Title: Polar metabolites along the mouse gut lumen with and without amoxicillin

Luminal contents were collected from six sites along the gastrointestinal tract of C57BL/6 mice: stomach, proximal, mid and distal small intestine, cecum and colon. The mice received either amoxicillin, a broad-spectrum beta-lactam antibiotic, or plain vehicle in their drinking water for 24 hours. Polar metabolites were measured by untargeted reversed-phase LC-MS/MS in positive ion mode, so the profile shows both gradients along the gut and shifts with the antibiotic.

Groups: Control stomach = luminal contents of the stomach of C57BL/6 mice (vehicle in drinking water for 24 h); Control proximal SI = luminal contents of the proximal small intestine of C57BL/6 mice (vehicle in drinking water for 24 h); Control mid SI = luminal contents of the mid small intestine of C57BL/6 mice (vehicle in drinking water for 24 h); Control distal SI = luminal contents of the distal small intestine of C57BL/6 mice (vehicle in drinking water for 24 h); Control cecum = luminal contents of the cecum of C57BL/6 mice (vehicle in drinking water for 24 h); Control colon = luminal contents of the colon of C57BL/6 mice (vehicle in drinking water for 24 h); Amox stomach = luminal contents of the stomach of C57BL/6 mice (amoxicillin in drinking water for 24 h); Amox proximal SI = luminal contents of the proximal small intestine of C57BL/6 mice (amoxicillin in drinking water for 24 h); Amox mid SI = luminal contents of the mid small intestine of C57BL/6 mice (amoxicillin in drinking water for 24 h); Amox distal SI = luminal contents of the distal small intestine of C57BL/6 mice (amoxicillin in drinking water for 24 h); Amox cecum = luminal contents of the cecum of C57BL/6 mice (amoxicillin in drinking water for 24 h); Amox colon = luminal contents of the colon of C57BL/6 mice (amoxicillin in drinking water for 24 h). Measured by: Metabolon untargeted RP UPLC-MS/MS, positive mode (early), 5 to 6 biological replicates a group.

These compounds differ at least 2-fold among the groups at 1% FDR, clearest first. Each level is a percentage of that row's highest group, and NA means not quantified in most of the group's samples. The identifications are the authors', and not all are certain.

Molecule,Control stomach,Control proximal SI,Control mid SI,Control distal SI,Control cecum,Control colon,Amox stomach,Amox proximal SI,Amox mid SI,Amox distal SI,Amox cecum,Amox colon
Tauromuricholic acid,<1,33,55,58,<1,<1,<1,34,100,58,<1,<1
gamma-Glutamylmethionine,<1,76,49,48,2,1,<1,100,36,20,3,2
gamma-Glutamylcysteine,2,71,25,2,<1,<1,<1,100,8,<1,<1,<1
Ascorbic acid,<1,59,16,<1,<1,<1,<1,100,2,<1,1,1
gamma-Glutamylserine,<1,97,40,24,2,2,2,100,34,17,17,10
Uric acid,<1,100,27,12,<1,<1,<1,68,19,9,1,1
Cysteine,1,81,45,6,1,<1,<1,100,16,3,2,2
Cystine,<1,100,38,14,<1,<1,<1,76,3,<1,4,5
Deoxycytidine,<1,17,53,69,8,8,<1,33,100,11,1,3
Nicotinic acid,16,21,32,28,100,42,7,<1,<1,<1,10,6
Tyramine,100,<1,<1,<1,3,4,8,<1,<1,<1,<1,1
Asparagine,<1,94,69,58,8,<1,3,100,88,28,22,14
gamma-Glutamylglutamine,<1,92,54,39,1,1,1,100,37,16,11,8
N-Methylproline,17,6,<1,<1,100,97,5,3,<1,<1,17,18
Prolylglycine,1,100,69,37,1,2,4,99,45,11,14,12
Nicotinamide,12,89,<1,<1,1,<1,16,100,27,14,5,8
Glycerophosphocholine,10,100,26,8,<1,4,10,89,5,2,<1,2
Alanylleucine,44,5,2,1,100,31,48,4,1,<1,2,4
Ergothioneine,13,100,37,20,7,8,9,67,14,5,1,2
gamma-Glutamyltryptophan,<1,90,45,64,2,1,2,100,52,35,8,5
gamma-Glutamylleucine,<1,100,47,41,13,6,4,94,36,22,7,7
Glycerophosphoethanolamine,6,100,27,11,2,5,4,87,6,2,<1,2
Proline,2,100,93,64,21,12,8,99,72,25,52,35
AMP,100,6,8,1,2,2,17,5,<1,<1,<1,<1
Thioproline,<1,92,51,9,4,1,<1,100,9,<1,3,2
Serine,2,100,82,54,16,9,5,97,64,22,19,12
N-Methylalanine,14,2,<1,<1,100,43,2,1,<1,1,7,6
"N6,N6-Dimethyllysine",<1,100,62,49,9,5,<1,99,51,22,7,7
Creatinine,7,12,30,14,<1,1,44,24,46,47,100,96
Pro-Hyp-Pro,<1,2,18,35,<1,<1,7,4,23,26,100,71
Prolylalanine,4,94,76,48,3,3,8,100,37,10,9,11
1-Methyladenosine,1,35,24,18,7,2,18,51,59,100,93,85
gamma-Glutamylalanine,1,100,50,46,6,4,<1,95,40,35,20,12
Glycine,4,99,79,64,15,8,4,100,66,28,38,17
Leucylalanine,8,2,1,1,100,30,67,1,1,1,4,10
Phosphocholine,9,42,100,35,<1,9,6,37,25,2,<1,3
gamma-Glutamylglutamic acid,2,100,51,46,5,1,<1,97,31,19,13,11
Valine,4,100,89,71,27,17,10,96,78,32,27,22
NAD+,100,18,3,1,6,4,3,16,1,<1,<1,1
Oxindolylalanine,3,97,100,69,3,3,4,95,78,20,11,17
Citrulline,6,8,9,12,100,30,14,5,2,1,41,29
3-Aminoisobutyric acid,22,16,3,2,26,52,13,10,2,2,100,83
Threonine,4,100,87,64,19,11,8,94,74,25,36,27
Histamine,53,3,3,4,100,69,61,<1,2,4,64,45
gamma-Glutamylhistidine,1,92,55,48,3,3,5,100,55,29,18,19
Cysteinesulfinic acid,2,68,100,77,16,21,8,65,80,38,54,42
Glutamine,4,100,83,54,14,10,8,94,59,18,15,11
dCMP,<1,19,100,22,6,4,1,28,9,<1,<1,3
1-Pyrroline-5-carboxylic acid,2,100,24,13,8,4,1,46,9,3,4,4
CMP,13,100,75,22,14,7,4,63,22,3,2,3
N6-Carboxymethyllysine,3,29,69,91,29,12,10,52,81,65,100,75
gamma-Glutamylisoleucine (tentative),2,100,54,59,14,11,7,96,67,47,64,36
S-Methylcysteine,5,89,45,32,9,7,4,100,31,14,5,7
CAR 6:0;DC,2,86,17,3,2,2,2,100,22,12,13,9
Imidazolepropionic acid,100,24,11,2,57,16,47,13,5,1,70,52
Tryptophan,6,100,95,82,26,20,13,98,92,38,19,15
gamma-Glutamyl-epsilon-lysine,1,24,39,74,17,7,8,34,60,86,100,90
Alanine,7,100,84,60,25,14,7,97,57,22,16,13
5-Aminovaleric acid,12,5,3,2,100,52,2,1,<1,<1,2,2
"N6,N6,N6-Trimethyllysine",5,99,84,71,22,14,20,100,73,28,51,43
"N2,N2-Dimethylguanosine",<1,8,13,26,<1,<1,10,11,50,87,100,72
Valylglutamine,26,16,9,5,100,36,39,15,4,1,3,5
N-Acetylhistamine,21,5,11,10,100,91,8,2,3,1,8,7
Taurine,12,58,86,100,32,28,4,46,16,6,3,4
Histidylalanine,3,76,100,37,28,20,7,100,64,8,6,12
Kynurenine,7,95,87,62,16,12,7,100,80,35,12,13
1-Methyl-5-imidazoleacetic acid,10,4,8,8,100,89,6,3,5,13,27,21
gamma-Glutamylglycine,2,93,61,51,4,4,3,100,63,54,82,48
Aspartic acid,5,91,100,68,45,20,12,82,63,24,42,28
Cysteinylglycine disulfide (tentative),18,100,46,23,3,5,4,66,3,1,8,24
Creatine,9,82,56,30,4,21,9,100,54,19,8,16
Methylphosphate,6,75,13,8,22,6,4,100,20,4,46,25
4-Methyl-5-thiazoleethanol,43,10,20,4,3,1,100,11,17,3,<1,2
"N,N,N-Trimethyl-alanylproline betaine",<1,1,8,8,1,<1,12,5,25,29,100,76
Glycylisoleucine,2,79,91,64,100,72,20,77,39,10,20,41
Nicotinamide N-oxide,5,21,14,3,1,1,19,66,100,57,18,19
Uracil,4,100,23,10,33,15,4,89,11,4,3,4
Agmatine,100,3,4,4,12,9,33,2,2,3,12,9
Glycerophosphoinositol (tentative),13,100,39,12,3,4,20,95,21,10,10,9
Alanyllysine,14,33,22,8,100,27,27,32,6,2,3,5
2-Hydroxyquinoline,10,3,4,6,100,24,6,2,2,2,3,3
Glycerophosphoserine (tentative),2,100,26,35,3,3,3,89,19,24,10,8
Ornithine,11,100,39,23,7,3,8,81,29,11,6,4
Nicotianamine,2,2,14,12,7,4,13,6,26,37,100,73
Fructosyllysine,2,23,47,97,22,9,12,26,70,88,100,69
Methionine,8,100,74,54,39,19,11,99,64,24,10,9
Hypotaurine,10,82,30,26,5,7,7,100,25,10,2,6
Leucylhydroxyproline (tentative),1,4,16,21,5,4,3,5,16,15,100,45
Pantothenic acid,8,100,37,27,46,17,7,89,21,4,5,4
Xanthine,7,100,21,14,13,8,9,92,10,4,10,14
Argininosuccinic acid,3,100,49,67,18,11,5,88,39,53,36,29
N-Acetylserine,5,98,65,63,12,13,10,100,53,23,40,29
Glutamic acid,12,100,93,70,71,29,11,94,73,27,33,24
N-Acetylglutamic acid,8,17,10,17,100,30,3,13,5,2,3,2
Leucylglycine,7,18,11,7,100,53,36,16,5,2,5,14
Lysylalanine,6,76,100,38,43,18,16,91,73,10,7,8
1-Methylnicotinamide,7,19,30,62,2,<1,16,20,59,100,17,18
Deoxymugineic acid,2,1,10,11,12,10,14,5,29,40,100,80
Arginine,14,100,86,65,12,17,25,99,68,32,7,13
Succinylcarnitine,7,81,39,30,24,24,11,100,34,37,43,37
Glycylvaline,3,76,100,87,65,39,37,77,63,14,15,36
Leucylglutamine (tentative),21,34,23,8,100,41,86,35,8,2,3,6
Phenylalanine,14,100,87,65,40,28,20,96,69,33,19,18
"N1,N10-Dicoumaroylspermidine",7,7,33,12,1,2,52,16,65,74,42,100
Guanidoacetic acid,16,83,39,36,4,14,24,100,30,14,10,14
Deoxycarnitine,12,32,32,23,100,39,4,33,24,8,6,7
gamma-Glutamylthreonine,2,34,19,18,5,4,4,37,34,21,100,45
Pyridoxal,2,55,45,33,100,53,5,47,20,9,5,6
alpha-Glutamylglutamic acid,6,90,100,54,38,16,16,100,60,13,7,11
Guanine,15,1,9,13,100,54,13,2,10,4,5,5
dGMP,4,22,100,3,4,3,4,30,2,1,<1,2
NMN,100,4,3,4,9,4,9,4,4,3,3,4
Tyrosine,10,100,91,92,41,36,22,91,80,33,16,21
gamma-Glutamylphenylalanine,2,100,68,48,8,6,7,99,52,27,14,12
2-Aminophenol,52,13,20,24,100,73,42,17,13,9,73,69
Phe-Gly,4,100,43,15,57,25,24,89,27,4,7,18
"N,N-Dimethyl-Pro-Pro",2,3,14,15,2,3,17,9,29,46,100,85
1-Methyladenine,16,20,67,100,50,32,14,3,5,10,30,40
Cyclo(His-Pro),6,4,19,18,19,17,26,9,29,36,100,82
Leucine,13,92,100,80,40,31,20,98,76,41,22,20
Cysteine-glutathione disulfide,16,82,4,4,3,3,14,100,4,3,3,4
Nicotinic acid riboside,2,22,9,12,100,4,3,10,4,5,13,16
CAR 2:0,21,80,51,54,4,23,22,100,38,25,7,19
CAR 5:0;DC,4,75,25,18,14,16,5,100,30,25,23,21
Alanylhistidine,8,100,57,34,46,19,21,90,52,14,6,11
Pantetheine,4,82,50,13,100,52,4,64,20,4,3,4
Methionine sulfone,8,81,100,89,36,42,8,99,71,19,16,9
Diaminopimelic acid,30,41,27,44,100,74,16,11,6,5,61,53
Tryptophylglycine,5,88,45,26,50,44,30,100,66,9,20,50
Galactosylhydroxylysine,4,8,11,25,8,3,21,16,54,76,100,61
trans-4-Hydroxyproline,6,15,20,23,36,17,6,21,21,16,100,73
Glycylleucine,10,100,63,34,67,38,27,97,23,4,10,15
2-Hydroxyglutaric acid,45,34,14,10,100,25,13,27,6,9,8,9
Hydroxymethylpyrimidine,23,100,37,20,70,26,37,70,18,7,6,6
N-Monomethylarginine,15,90,70,80,7,7,25,100,69,40,15,13
N-Acetylcadaverine,16,12,31,35,100,86,12,4,14,8,31,28
2'-O-Methylcytidine,5,100,32,33,9,9,10,78,31,19,25,21
Glutamic acid 5-methyl ester,100,46,25,21,38,24,3,46,21,27,33,16
N-Acetylisoputreanine,9,33,83,72,60,52,13,63,100,65,74,64
Carboxyethyl-GABA,9,6,33,33,94,32,14,7,26,30,100,71
Picolinic acid,25,7,11,21,100,85,16,7,13,24,29,24
Pyridoxamine,11,38,69,49,100,34,9,37,24,15,11,13
CAR 6:0,100,18,9,18,4,23,54,11,6,10,45,64
GMP,100,51,42,6,43,9,48,30,6,3,5,6
Argininic acid (tentative),9,7,21,24,26,14,18,11,23,34,100,81
3-Methylhistidine,7,77,78,100,58,22,9,85,68,30,68,26
N-Acetylcitrulline,7,100,53,58,34,31,13,73,36,13,37,35
Quinolinic acid,14,12,38,49,87,75,16,10,40,68,100,84
3-Hydroxyisovalerylcarnitine,27,100,38,24,34,30,28,80,16,8,6,4
N-Acetylarginine,10,68,54,65,52,19,21,47,66,76,100,92
Carboxymethylproline,18,9,34,34,100,97,27,12,27,27,69,66
5-Methyl-2'-deoxycytidine,8,19,54,78,33,33,11,23,100,23,24,25
Anserine,19,15,18,27,81,81,24,11,16,26,100,79
Ala-Leu-Ala,6,49,42,24,100,56,25,46,25,5,7,19
UMP,100,60,97,22,30,12,31,37,12,3,4,3
Sarcosine,6,6,38,100,8,31,3,3,3,4,19,10
N-Acetylproline,7,5,23,27,1,9,29,13,25,36,100,78
o-Tyrosine,18,76,76,41,24,14,12,100,38,10,16,16
Feruloylputrescine,7,8,8,8,8,8,28,8,9,59,81,100
Urocanic acid,6,13,17,29,100,46,30,11,25,46,47,41
ADMA or SDMA,9,81,53,50,32,19,15,100,48,28,41,35
Isoleucine,18,89,88,88,60,48,28,94,100,62,48,40
"N1,N8-Diacetylspermidine (tentative)",9,7,8,10,100,29,18,7,26,22,56,58
N-alpha-Acetylornithine,8,13,15,10,50,30,22,18,13,10,100,89
N-Acetylasparagine,13,49,38,46,100,65,11,27,22,15,37,21
N-Acetylputrescine,13,11,34,58,54,55,33,12,43,37,100,91
Piperidine,100,11,21,24,40,34,68,11,9,7,43,42
gamma-Glutamylcitrulline (tentative),4,30,21,34,37,9,11,25,7,7,100,90
Pyridoxine,100,5,12,5,11,27,95,5,5,5,18,5
Dimethylglycine,34,64,25,25,100,54,18,69,25,11,14,20
CAR 4:0;OH,22,94,27,35,8,36,12,100,20,11,5,12
CAR 3:0,17,100,59,65,10,33,14,62,15,11,8,14
Phe-Ala,11,72,39,13,100,47,59,64,17,6,12,44
Methylguanidine,61,28,14,9,17,17,100,17,7,7,14,11
"N,N-Dimethylalanine",17,21,9,9,69,56,11,9,9,9,100,71
1-Methylinosine,3,4,6,21,3,3,4,7,67,100,41,22
5'-Methylthioadenosine,15,45,49,29,4,4,4,60,73,100,19,8
Choline,12,94,79,62,13,17,30,100,61,30,32,34
CAR 4:0,100,19,10,26,11,81,26,9,3,3,7,13
N-Acetylglucosamine or N-Acetylgalactosamine,3,15,6,6,21,17,24,17,13,6,100,78
2-Oxoarginine (tentative),5,17,27,38,36,11,13,20,39,50,100,57
Glycylproline,12,81,80,53,100,63,58,90,55,30,68,80
Diacetylchitobiose,42,10,14,27,20,29,54,23,65,100,67,55
N-Methyl-GABA,40,74,37,25,100,71,39,32,14,9,49,44
1-Methylhistamine,44,10,20,29,100,80,65,10,17,24,58,50
Cytidine,4,40,79,80,98,100,19,44,100,23,15,33
N1-Acetylspermidine,44,42,75,100,77,24,14,36,41,34,44,27
N-Acetylneuraminic acid,12,5,9,6,6,18,25,8,28,31,100,68
N-Acetylcysteine,100,61,71,47,53,42,13,55,57,40,29,30
N6-Methyladenosine,11,14,23,34,75,14,29,13,55,44,100,100
Spermidine,60,45,20,21,100,12,10,34,13,12,79,47
Cystathionine,10,20,39,43,25,19,18,21,53,50,100,82
3-Ureidopropionic acid,48,60,82,71,24,14,75,59,79,8,100,59
Serotonin,24,4,9,38,49,100,12,4,6,9,11,26
Butyrylputrescine or Isobutyrylputrescine,28,18,18,19,42,18,54,19,21,18,95,100
Biotin,13,14,40,42,22,14,14,15,52,29,100,77
N1-Methyl-2-pyridone-5-carboxamide,17,28,32,46,6,13,38,45,84,68,100,90
Nicotinamide riboside,36,14,19,34,100,54,12,11,27,32,29,22
Phenethylamine,100,25,21,25,25,28,81,23,22,21,20,27
Ectoine,70,28,19,15,87,100,78,23,5,22,35,45
Pyrraline,11,36,81,100,60,48,31,28,72,47,80,48
Glutaminylleucine,28,35,30,22,100,81,54,41,20,4,14,29
Inosine,14,53,100,92,76,23,38,60,92,40,11,21
4-Guanidinobutanoic acid,13,40,25,21,13,7,27,23,10,31,100,67
Alanylproline,34,33,28,25,100,56,79,27,22,13,13,32
Xanthurenic acid,16,32,48,41,66,89,32,49,65,27,100,95
N-Acetylagmatine,13,16,26,28,17,40,23,16,20,41,92,100
Deoxyadenosine,12,18,100,61,56,45,10,25,26,24,52,76
1-Methylhistidine,11,44,48,96,25,18,14,46,100,59,43,26
Dimethylguanidino valeric acid (tentative),9,11,24,60,10,10,15,11,52,100,59,72
Tyrosine methyl ester,25,75,100,48,86,44,12,86,66,13,15,14
Betonicine,8,16,38,26,9,8,24,21,32,40,100,74
1-Methyl-4-imidazoleacetic acid,22,66,61,67,100,71,30,63,52,30,55,43
7-Methylguanine,13,29,60,74,32,21,38,19,58,51,97,100
N-Acetylhistidine,10,11,43,69,53,26,26,14,47,83,100,89
Triethanolamine,100,22,18,16,43,43,51,17,12,12,21,34
cis-Urocanic acid,12,31,25,37,100,52,38,23,45,58,25,39
Imidazolelactic acid,27,23,48,51,100,97,24,18,34,24,60,54
Dihydrobiopterin,24,56,48,81,19,19,42,66,91,100,84,65
Trimethylamine N-oxide,42,39,10,17,19,18,36,12,10,100,41,51
beta-Alanine,47,67,33,28,100,60,25,64,23,24,89,78
5-Hydroxyindoleacetic acid,28,100,22,12,15,13,15,83,20,28,9,12
Thiamine,18,78,40,52,66,31,57,59,32,38,95,100
Putrescine,11,100,8,8,21,16,41,52,8,7,44,22
N1-Methyl-4-pyridone-3-carboxamide,33,33,44,61,10,18,55,52,79,77,100,90
Cadaverine,75,25,29,11,15,11,100,19,11,10,51,32
3-Amino-2-piperidone,66,70,82,46,43,41,100,53,61,27,65,54
CAR 3:0;DC,23,92,59,70,72,100,25,77,69,51,66,51
Nicotinic acid mononucleotide,21,10,10,11,100,12,10,11,11,10,9,12
Homocitrulline,31,80,85,74,100,55,42,47,73,35,76,38

Tauromuricholic acid was found in small intestine contents and was near zero in cecum and colon of both groups, consistent with bacterial deconjugation in the large bowel. Gamma-glutamyl dipeptides, cysteine and ascorbic acid peak in the proximal small intestine and decline distally.